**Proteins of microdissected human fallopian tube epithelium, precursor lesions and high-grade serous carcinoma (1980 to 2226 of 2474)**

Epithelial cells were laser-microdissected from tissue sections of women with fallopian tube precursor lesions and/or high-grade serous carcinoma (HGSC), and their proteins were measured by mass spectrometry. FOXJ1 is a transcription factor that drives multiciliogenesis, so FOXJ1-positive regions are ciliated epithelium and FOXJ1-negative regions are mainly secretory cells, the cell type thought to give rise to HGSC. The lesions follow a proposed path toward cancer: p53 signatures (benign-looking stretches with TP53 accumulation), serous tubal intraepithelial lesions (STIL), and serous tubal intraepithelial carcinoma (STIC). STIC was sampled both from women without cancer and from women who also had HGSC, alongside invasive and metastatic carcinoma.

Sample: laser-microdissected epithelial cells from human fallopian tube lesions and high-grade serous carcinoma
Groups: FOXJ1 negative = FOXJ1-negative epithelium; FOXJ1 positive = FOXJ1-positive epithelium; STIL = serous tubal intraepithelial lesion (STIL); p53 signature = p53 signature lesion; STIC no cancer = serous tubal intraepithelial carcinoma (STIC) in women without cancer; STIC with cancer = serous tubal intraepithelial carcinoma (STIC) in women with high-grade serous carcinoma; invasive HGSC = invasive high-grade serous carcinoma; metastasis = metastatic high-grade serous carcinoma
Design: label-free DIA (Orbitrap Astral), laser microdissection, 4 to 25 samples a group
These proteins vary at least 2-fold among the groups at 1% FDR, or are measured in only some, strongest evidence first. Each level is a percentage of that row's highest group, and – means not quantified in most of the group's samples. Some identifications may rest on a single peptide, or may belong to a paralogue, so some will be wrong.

Symbol	Name	FOXJ1 negative	FOXJ1 positive	STIL	p53 signature	STIC no cancer	STIC with cancer	invasive HGSC	metastasis
LGALS3	Galectin-3	95	100	82	90	56	53	51	37
SLC44A1	Choline transporter-like protein 1	97	80	76	100	69	71	63	29
ADCY8	Adenylate cyclase type 8	–	–	100	–	–	33	–	–
VCAN	Versican core protein	39	–	38	44	26	38	100	82
ATP6V1F	V-type proton ATPase subunit F	91	100	48	67	75	75	76	71
CAP1	Adenylyl cyclase-associated protein 1	67	50	67	82	88	74	87	100
TNIP1	TNFAIP3-interacting protein 1	79	54	86	100	39	44	41	78
TMEM256	Transmembrane protein 256	61	100	68	72	62	47	59	45
FMNL1	Formin-like protein 1	97	–	77	100	65	61	60	49
C11orf16	Uncharacterized protein C11orf16	46	100	–	–	–	–	–	–
CTNNAL1	Alpha-catulin	79	98	37	96	–	47	81	100
COL21A1	Collagen alpha-1(XXI) chain	100	45	25	74	–	–	40	–
SEMA4B	Semaphorin-4B	84	62	82	100	59	54	54	32
HM13	Signal peptide peptidase	62	49	71	86	82	84	79	100
SERPING1	Plasma protease C1 inhibitor	45	55	53	38	58	80	100	99
TTC21A	Tetratricopeptide repeat protein 21A	56	100	–	58	45	–	53	51
TLN2	Talin-2	92	48	76	100	68	57	66	67
CIAO3	Cytosolic iron-sulfur assembly component 3	89	71	100	96	57	63	44	53
EIF1AY/EIF1AX	Eukaryotic translation initiation factor 1A, Y-chromosomal	69	48	78	100	63	64	62	50
RAB23	Ras-related protein Rab-23	67	71	37	100	63	48	39	52
HADHA	Trifunctional enzyme subunit alpha, mitochondrial	59	65	89	94	75	75	100	47
USP11	Ubiquitin carboxyl-terminal hydrolase 11	58	100	59	44	59	59	74	65
PPP1R10	Serine/threonine-protein phosphatase 1 regulatory subunit 10	60	74	62	50	65	87	82	100
CHMP3	Charged multivesicular body protein 3	69	48	65	74	100	67	68	70
PKP3	Plakophilin-3	54	37	100	44	76	85	52	58
NAXD	ATP-dependent (S)-NAD(P)H-hydrate dehydratase	99	100	85	82	65	55	81	46
COX16	Cytochrome c oxidase assembly protein COX16 homolog, mitochondrial	33	–	57	51	51	40	100	35
ACP2	Lysosomal acid phosphatase	47	74	36	65	58	62	52	100
PYGB	Glycogen phosphorylase, brain form	58	100	55	66	55	47	50	50
ENDOD1	Endonuclease domain-containing 1 protein	86	50	95	100	91	60	54	43
ACADVL	Very long-chain specific acyl-CoA dehydrogenase, mitochondrial	97	100	95	91	79	68	44	48
ITPR2	Inositol 1,4,5-trisphosphate-gated calcium channel ITPR2	100	68	70	83	100	51	44	39
PRKCI	Protein kinase C iota type	70	45	56	54	57	79	100	86
FKBP5	Peptidyl-prolyl cis-trans isomerase FKBP5	59	90	48	38	100	47	30	41
CELSR2	Cadherin EGF LAG seven-pass G-type receptor 2	99	56	84	100	64	56	58	49
TMEM65	Transmembrane protein 65	46	75	57	85	98	55	93	100
PIERCE2	Piercer of microtubule wall 2 protein	47	100	–	–	–	–	–	–
WDR59	GATOR2 complex protein WDR59	89	94	100	89	68	65	66	46
MATN2	Matrilin-2	52	33	43	100	59	32	29	53
REXO2	Oligoribonuclease, mitochondrial	47	54	74	66	100	84	91	72
SNX24	Sorting nexin-24	68	100	54	45	45	53	50	49
TAX1BP1	Tax1-binding protein 1	50	100	45	60	50	56	54	44
MYO5A	Unconventional myosin-Va	72	55	81	100	50	37	45	54
APCS	Serum amyloid P-component	81	52	95	35	27	100	72	36
NCAPD2	Condensin complex subunit 1	44	–	32	–	90	85	68	100
MDP1	Magnesium-dependent phosphatase 1	90	100	62	86	50	51	66	58
ARRB1	Beta-arrestin-1	59	100	60	41	38	63	58	76
ZNHIT2	Zinc finger HIT domain-containing protein 2	77	100	65	61	49	55	67	63
MISP3	Uncharacterized protein MISP3	84	100	–	50	67	47	47	61
CRYAB	Alpha-crystallin B chain	56	30	41	83	56	92	61	100
RIBC2	RIB43A-like with coiled-coils protein 2	50	100	–	–	–	–	–	–
LGALS3BP	Galectin-3-binding protein	55	40	37	36	54	62	100	74
RIOX1	Ribosomal oxygenase 1	78	57	55	36	62	74	81	100
AASS	Alpha-aminoadipic semialdehyde synthase, mitochondrial	68	54	100	57	62	46	38	51
NRCAM	Neuronal cell adhesion molecule	74	67	88	100	51	32	27	30
DHX40	Probable ATP-dependent RNA helicase DHX40	62	100	61	49	51	59	71	70
ARL6IP5	PRA1 family protein 3	71	51	67	100	46	56	52	42
RRAS	Ras-related protein R-Ras	85	45	100	94	87	50	62	43
PRDX6	Peroxiredoxin-6	67	47	100	82	79	51	64	53
DDO	D-aspartate oxidase	52	100	–	–	–	49	–	–
TIMM22	Mitochondrial import inner membrane translocase subunit Tim22	68	49	100	81	73	81	82	68
ACOX1	Peroxisomal acyl-coenzyme A oxidase 1	67	56	41	47	68	100	81	91
CHST6	Carbohydrate sulfotransferase 6	47	100	–	–	–	34	–	37
ALG5	Dolichyl-phosphate beta-glucosyltransferase	100	58	96	87	65	79	45	92
USP43	Ubiquitin carboxyl-terminal hydrolase 43	71	81	55	100	46	61	55	60
DET1	DET1 homolog	83	100	79	63	70	43	92	40
PGP	Glycerol-3-phosphate phosphatase	38	41	47	55	46	82	64	100
GULP1	PTB domain-containing engulfment adapter protein 1	74	55	72	100	44	41	32	35
HSPA13	Heat shock 70 kDa protein 13	62	46	56	70	65	69	71	100
SOX17	Transcription factor SOX-17	47	–	54	65	100	75	64	54
ICA1	Islet cell autoantigen 1	100	93	81	88	58	55	48	53
COX5A	Cytochrome c oxidase subunit 5A, mitochondrial	74	100	79	82	63	50	50	49
FDPS	Farnesyl pyrophosphate synthase	68	49	57	70	87	60	75	100
GBP1	Guanylate-binding protein 1	37	46	80	52	77	100	58	87
ACOX2	Peroxisomal acyl-coenzyme A oxidase 2	62	36	100	76	30	33	42	33
PRDX2	Peroxiredoxin-2	74	50	100	94	91	82	89	74
SYNJ2	Synaptojanin-2	100	66	87	88	81	52	55	44
SECISBP2L	Selenocysteine insertion sequence-binding protein 2-like	68	100	50	57	68	45	–	33
PHC1	Polyhomeotic-like protein 1	48	68	37	50	59	68	75	100
CARHSP1	Calcium-regulated heat-stable protein 1	66	92	46	57	44	73	37	100
DNPEP	Aspartyl aminopeptidase	68	76	100	70	66	63	99	46
BCKDHB	2-oxoisovalerate dehydrogenase subunit beta, mitochondrial	67	46	96	100	65	45	50	35
HLCS	Biotin--protein ligase	54	36	–	53	74	100	65	67
NFIX	Nuclear factor 1 X-type	76	42	100	73	39	55	67	75
AMACR	Alpha-methylacyl-CoA racemase	56	78	48	48	100	62	39	37
PMF1	Polyamine-modulated factor 1	77	47	100	74	81	82	94	93
PDLIM4	PDZ and LIM domain protein 4	81	100	40	49	54	69	74	72
POMT1	Protein O-mannosyl-transferase 1	70	100	67	77	59	47	48	42
CTDSP1	Carboxy-terminal domain RNA polymerase II polypeptide A small phosphatase 1	66	46	92	100	97	73	79	53
NIP7	60S ribosome subunit biogenesis protein NIP7 homolog	46	–	80	78	78	87	91	100
AP3S1	AP-3 complex subunit sigma-1	82	68	75	100	57	53	43	48
SZRD1	SUZ RNA-binding domain-containing	73	50	70	84	88	60	100	90
DAPP1	Dual adapter for phosphotyrosine and 3-phosphotyrosine and 3-phosphoinositide	–	100	–	–	–	–	37	–
PELO	Protein pelota homolog	89	100	84	69	80	60	49	70
ZNF865	Zinc finger protein 865	64	87	79	100	62	50	43	49
MCUR1	Mitochondrial calcium uniporter regulator 1	52	47	71	65	57	100	71	84
GRN	Progranulin	38	–	42	52	100	93	96	100
RFTN1	Raftlin	100	56	86	84	48	49	94	38
CAMK1D	Calcium/calmodulin-dependent protein kinase type 1D	38	50	38	34	38	56	58	100
VTCN1	V-set domain-containing T-cell activation inhibitor 1	37	–	–	33	52	77	100	78
MECR	Enoyl-[acyl-carrier-protein] reductase, mitochondrial	54	49	96	100	65	60	59	37
CHKB	Choline/ethanolamine kinase	87	100	55	76	62	44	49	69
PPP4R1	Serine/threonine-protein phosphatase 4 regulatory subunit 1	68	88	43	84	79	100	74	61
RCN1	Reticulocalbin-1	68	44	62	73	52	60	56	100
CMPK2	UMP-CMP kinase 2, mitochondrial	54	100	55	42	50	70	71	59
RNF213	E3 ubiquitin-protein ligase RNF213	72	47	63	56	68	100	85	75
RIDA	2-iminobutanoate/2-iminopropanoate deaminase	44	58	53	43	100	46	96	30
NPR1	Atrial natriuretic peptide receptor 1	55	34	59	64	100	54	97	55
HSPBAP1	HSPB1-associated protein 1	53	66	44	–	72	82	100	80
ODAD3	Outer dynein arm-docking complex subunit 3	72	99	69	60	27	100	69	75
SFXN4	Sideroflexin-4	44	50	88	64	100	56	75	62
RELCH	RAB11-binding protein RELCH	85	99	64	91	100	63	43	70
LCA5	Lebercilin	62	100	–	–	–	–	50	45
HEXB	Beta-hexosaminidase subunit beta	74	100	68	80	58	52	46	67
MBP	Myelin basic protein	64	100	–	–	47	57	–	62
NHLRC3	NHL repeat-containing protein 3	62	100	53	–	59	47	56	59
ITGA3	Integrin alpha-3	100	86	53	61	36	57	82	73
SPATA7	Spermatogenesis-associated protein 7	–	100	–	–	–	–	–	46
SRC	Proto-oncogene tyrosine-protein kinase Src	74	64	47	73	81	100	87	95
CYBC1	Cytochrome b-245 chaperone 1	49	58	29	30	49	62	41	100
AKAP8	A-kinase anchor protein 8	55	55	59	48	80	92	100	93
TAPBP	Tapasin	52	29	66	31	29	90	46	100
LDHB	L-lactate dehydrogenase B chain	46	64	63	76	74	77	86	100
DCAF16	DDB1- and CUL4-associated factor 16	53	–	50	37	100	69	85	67
CACNB3	Voltage-dependent L-type calcium channel subunit beta-3	37	100	–	–	–	45	–	49
CNPY4	Protein canopy homolog 4	85	100	45	–	43	55	72	93
ZMPSTE24	CAAX prenyl protease 1 homolog	59	49	63	59	63	78	74	100
HACD4	Very-long-chain (3R)-3-hydroxyacyl-CoA dehydratase 4	68	100	45	–	55	38	45	56
PSME1	Proteasome activator complex subunit 1	68	46	100	72	70	82	61	72
PLA2G4A	Cytosolic phospholipase A2	86	56	100	98	48	39	42	41
TEKT1	Tektin-1	49	100	–	–	–	62	–	54
MYO1G	Unconventional myosin-Ig	100	–	68	47	40	53	50	48
ACTA1	Actin, alpha skeletal muscle	62	57	38	53	33	51	100	58
CORO2A	Coronin-2A	67	100	47	54	60	56	51	59
ITPR1	Inositol 1,4,5-trisphosphate-gated calcium channel ITPR1	89	100	72	75	48	68	54	80
KHDRBS3	KH domain-containing, RNA-binding, signal transduction-associated protein 3	48	33	58	42	100	51	51	64
COL14A1	Collagen alpha-1(XIV) chain	73	42	47	100	44	49	85	40
GDA	Guanine deaminase	100	60	37	–	35	–	–	–
ECI1	Enoyl-CoA delta isomerase 1, mitochondrial	69	86	99	100	60	90	64	49
CHEK2	Serine/threonine-protein kinase Chk2	46	–	57	51	100	87	78	87
CIMIP2B	Ciliary microtubule inner protein 2B	43	100	–	–	–	–	–	–
IQGAP1	Ras GTPase-activating-like protein IQGAP1	76	63	53	100	65	62	45	51
MMP14	Matrix metalloproteinase-14	55	45	45	46	89	87	74	100
EPB41L1	Band 4.1-like protein 1	100	92	64	66	62	62	79	46
C2orf88	Small membrane A-kinase anchor protein	61	35	79	60	100	66	35	–
CARMIL2	Capping protein, Arp2/3 and myosin-I linker protein 2	86	59	61	100	65	70	48	34
ZNF445	Zinc finger protein 445	75	47	87	72	90	98	100	97
PRELP	Prolargin	65	58	41	74	29	38	100	92
LTBP2	Latent-transforming growth factor beta-binding protein 2	–	–	–	–	43	39	95	100
PLEKHF1	Pleckstrin homology domain-containing family F member 1	56	40	67	62	58	75	65	100
DXO	Decapping and exoribonuclease protein	62	34	57	50	73	100	64	81
GYG2	Glycogenin-2	60	100	–	–	–	–	38	–
FKBP1B	Peptidyl-prolyl cis-trans isomerase FKBP1B	58	39	51	57	90	78	100	82
MUTYH	Adenine DNA glycosylase	50	51	37	56	38	75	90	100
MEF2D	Myocyte-specific enhancer factor 2D	46	41	42	51	57	70	76	100
DTNB	Dystrobrevin beta	55	54	68	100	58	33	59	63
RRP8	Ribosomal RNA-processing protein 8	73	46	80	63	65	66	87	100
ATG9A	Autophagy-related protein 9A	61	47	68	74	91	100	74	93
BASP1	Brain acid soluble protein 1	51	31	83	39	100	46	35	34
CCDC191	Coiled-coil domain-containing protein 191	65	100	–	–	–	–	45	–
MAN2B2	Epididymis-specific alpha-mannosidase	85	100	59	49	60	49	60	50
RBM23	Probable RNA-binding protein 23	55	51	49	55	64	77	88	100
ME1	NADP-dependent malic enzyme	63	100	74	55	33	46	54	50
PLD1	Phospholipase D1	–	100	–	–	–	–	29	–
CTBS	Di-N-acetylchitobiase	53	100	–	41	56	56	75	55
HECTD4	Probable E3 ubiquitin-protein ligase HECTD4	83	100	75	93	49	59	64	70
NOTCH2	Neurogenic locus notch homolog protein 2	57	41	78	100	54	58	64	50
ATP6V0A1	V-type proton ATPase 116 kDa subunit a 1	82	96	85	100	64	62	40	63
ZGPAT	Zinc finger CCCH-type with G patch domain-containing protein	67	100	48	55	69	88	89	99
ATP5MK	ATP synthase F(0) complex subunit k, mitochondrial	70	83	75	100	82	54	46	44
MT-ND6	NADH-ubiquinone oxidoreductase chain 6	69	77	73	100	39	47	57	40
CHCHD6	MICOS complex subunit MIC25	66	100	87	76	54	63	72	46
APH1B	Gamma-secretase subunit APH-1B	–	100	40	–	–	47	46	–
KNTC1	Kinetochore-associated protein 1	–	42	49	–	56	53	100	82
CARNMT1	Carnosine N-methyltransferase	96	57	100	98	97	54	73	44
SRR	Serine racemase	45	100	–	80	–	–	–	–
PRR14	Proline-rich protein 14	68	45	100	83	60	56	47	61
DDR1	Epithelial discoidin domain-containing receptor 1	99	100	53	99	71	100	87	42
SLC4A1AP	Kanadaptin	58	69	49	85	68	94	100	84
MNDA	Myeloid cell nuclear differentiation antigen	78	–	48	100	42	40	41	63
PDHX	Pyruvate dehydrogenase protein X component, mitochondrial	61	100	62	78	85	63	78	45
RCN2	Reticulocalbin-2	63	45	69	69	78	100	72	78
KRT19	Keratin, type I cytoskeletal 19	100	79	57	53	37	52	68	72
DSP	Desmoplakin	70	75	78	100	77	57	43	37
NIPSNAP3B	Protein NipSnap homolog 3B	63	95	100	–	–	32	79	–
EFCAB6	EF-hand calcium-binding domain-containing protein 6	53	100	–	–	–	43	–	–
NECTIN4	Nectin-4	37	41	–	–	56	54	44	100
CLDN7	Claudin-7	89	100	54	77	58	39	34	40
AP1G2	AP-1 complex subunit gamma-like 2	100	53	37	60	84	75	76	77
FAM107A	Actin-associated protein FAM107A	61	–	77	100	69	33	37	–
BCLAF3	BCLAF1 and THRAP3 family member 3	67	100	86	59	46	55	89	77
SHMT1	Serine hydroxymethyltransferase, cytosolic	100	39	71	73	61	67	46	66
TMED8	Protein TMED8	76	100	69	60	56	53	57	40
DEPDC5	GATOR1 complex protein DEPDC5	65	100	71	76	78	53	49	49
FAM3C	Protein FAM3C	78	100	44	51	87	76	58	91
C9	Complement component C9	66	53	75	36	33	100	82	64
KIF4A	Chromosome-associated kinesin KIF4A	–	–	48	39	71	73	79	100
USF2	Upstream stimulatory factor 2	58	43	53	57	87	80	100	74
MAGI1	Membrane-associated guanylate kinase, WW and PDZ domain-containing protein 1	81	75	100	78	49	53	58	47
DVL1	Segment polarity protein dishevelled homolog DVL-1	86	95	100	79	49	70	54	61
ALDH3A2	Aldehyde dehydrogenase family 3 member A2	100	67	87	66	45	59	86	83
EPPK1	Epiplakin	64	100	55	38	70	51	53	34
CEP250	Centrosome-associated protein CEP250	71	100	62	64	43	62	76	66
LIPA	Lysosomal acid lipase/cholesteryl ester hydrolase	97	100	62	54	48	39	47	52
PYGO2	Pygopus homolog 2	58	45	65	48	100	85	83	77
MAP2K4	Dual specificity mitogen-activated protein kinase kinase 4	100	96	60	46	57	75	68	68
SVIL	Supervillin	56	57	42	65	74	76	61	100
PSME4	Proteasome activator complex subunit 4	65	67	47	71	74	77	90	100
SUCLA2	Succinate--CoA ligase [ADP-forming] subunit beta, mitochondrial	74	84	100	62	63	45	68	40
UBE2L6	Ubiquitin/ISG15-conjugating enzyme E2 L6	47	39	39	48	60	82	79	100
SLC29A1	Equilibrative nucleoside transporter 1	46	–	66	100	83	95	52	90
TRAPPC5	Trafficking protein particle complex subunit 5	66	100	49	55	58	50	45	31
IMPACT	Protein IMPACT	76	72	66	100	71	44	53	40
FADS3	Fatty acid desaturase 3	–	–	41	–	55	66	68	100
S100A6	Protein S100-A6	51	100	31	39	100	52	58	80
HPDL	4-hydroxyphenylpyruvate dioxygenase-like protein	–	–	37	88	41	74	100	70
ARHGAP5	Rho GTPase-activating protein 5	85	98	98	100	88	78	69	49
AKAP10	A-kinase anchor protein 10, mitochondrial	72	100	–	64	65	62	61	43
DNAAF4	Dynein axonemal assembly factor 4	–	100	–	33	–	–	–	–
STON1	Stonin-1	45	–	39	47	78	100	74	48
JMJD6	Bifunctional arginine demethylase and lysyl-hydroxylase JMJD6	61	70	44	–	54	70	81	100
SLC25A22	Mitochondrial glutamate carrier 1	62	69	97	100	61	50	61	55
KARS1	Lysine--tRNA ligase	73	74	100	76	49	77	64	64
MBTD1	MBT domain-containing protein 1	87	48	99	97	100	86	75	96
BPGM	Bisphosphoglycerate mutase	55	48	58	51	59	80	82	100
RRAS2	Ras-related protein R-Ras2	69	57	65	100	57	55	57	48
GTF3C6	General transcription factor 3C polypeptide 6	58	61	40	–	–	69	63	100
DERA	Deoxyribose-phosphate aldolase	100	67	75	95	44	77	67	71
NUBPL	Iron-sulfur cluster transfer protein NUBPL	71	91	100	70	81	54	80	41
ACSS3	Acyl-CoA synthetase short-chain family member 3, mitochondrial	67	46	100	44	37	47	33	37
TXNL1	Thioredoxin-like protein 1	83	78	61	100	64	40	46	64
WDR89	WD repeat-containing protein 89	70	–	93	41	95	63	100	65
APOA4	Apolipoprotein A-IV	67	59	100	67	57	47	39	33
SLC1A5	Neutral amino acid transporter B(0)	74	33	64	75	75	74	74	100
SAR1B	Small COPII coat GTPase SAR1B	78	100	60	87	47	56	62	66
RNASET2	Ribonuclease T2	69	35	78	100	76	38	61	58
RNF181	E3 ubiquitin-protein ligase RNF181	61	49	77	72	77	96	80	100
GHDC	GH3 domain-containing protein	100	76	76	74	56	47	61	79
SIRT3	NAD-dependent protein deacetylase sirtuin-3, mitochondrial	80	87	98	100	61	74	68	44
GALNT4	Polypeptide N-acetylgalactosaminyltransferase 4	91	92	57	100	81	47	49	34
EPB41L4A	Band 4.1-like protein 4A	59	100	57	68	52	53	55	45
MTNAP1	Mitochondrial nucleoid-associated protein 1	72	99	40	59	100	76	57	86
NTHL1	Endonuclease III-like protein 1	66	46	100	79	45	61	78	89
OTUD6B	Deubiquitinase OTUD6B	52	63	43	73	100	87	71	67
WASF2	Actin-binding protein WASF2	75	72	71	100	72	62	56	50
ALG1	Chitobiosyldiphosphodolichol beta-mannosyltransferase	51	43	57	61	37	69	37	100
DFFB	DNA fragmentation factor subunit beta	55	47	75	81	85	82	100	43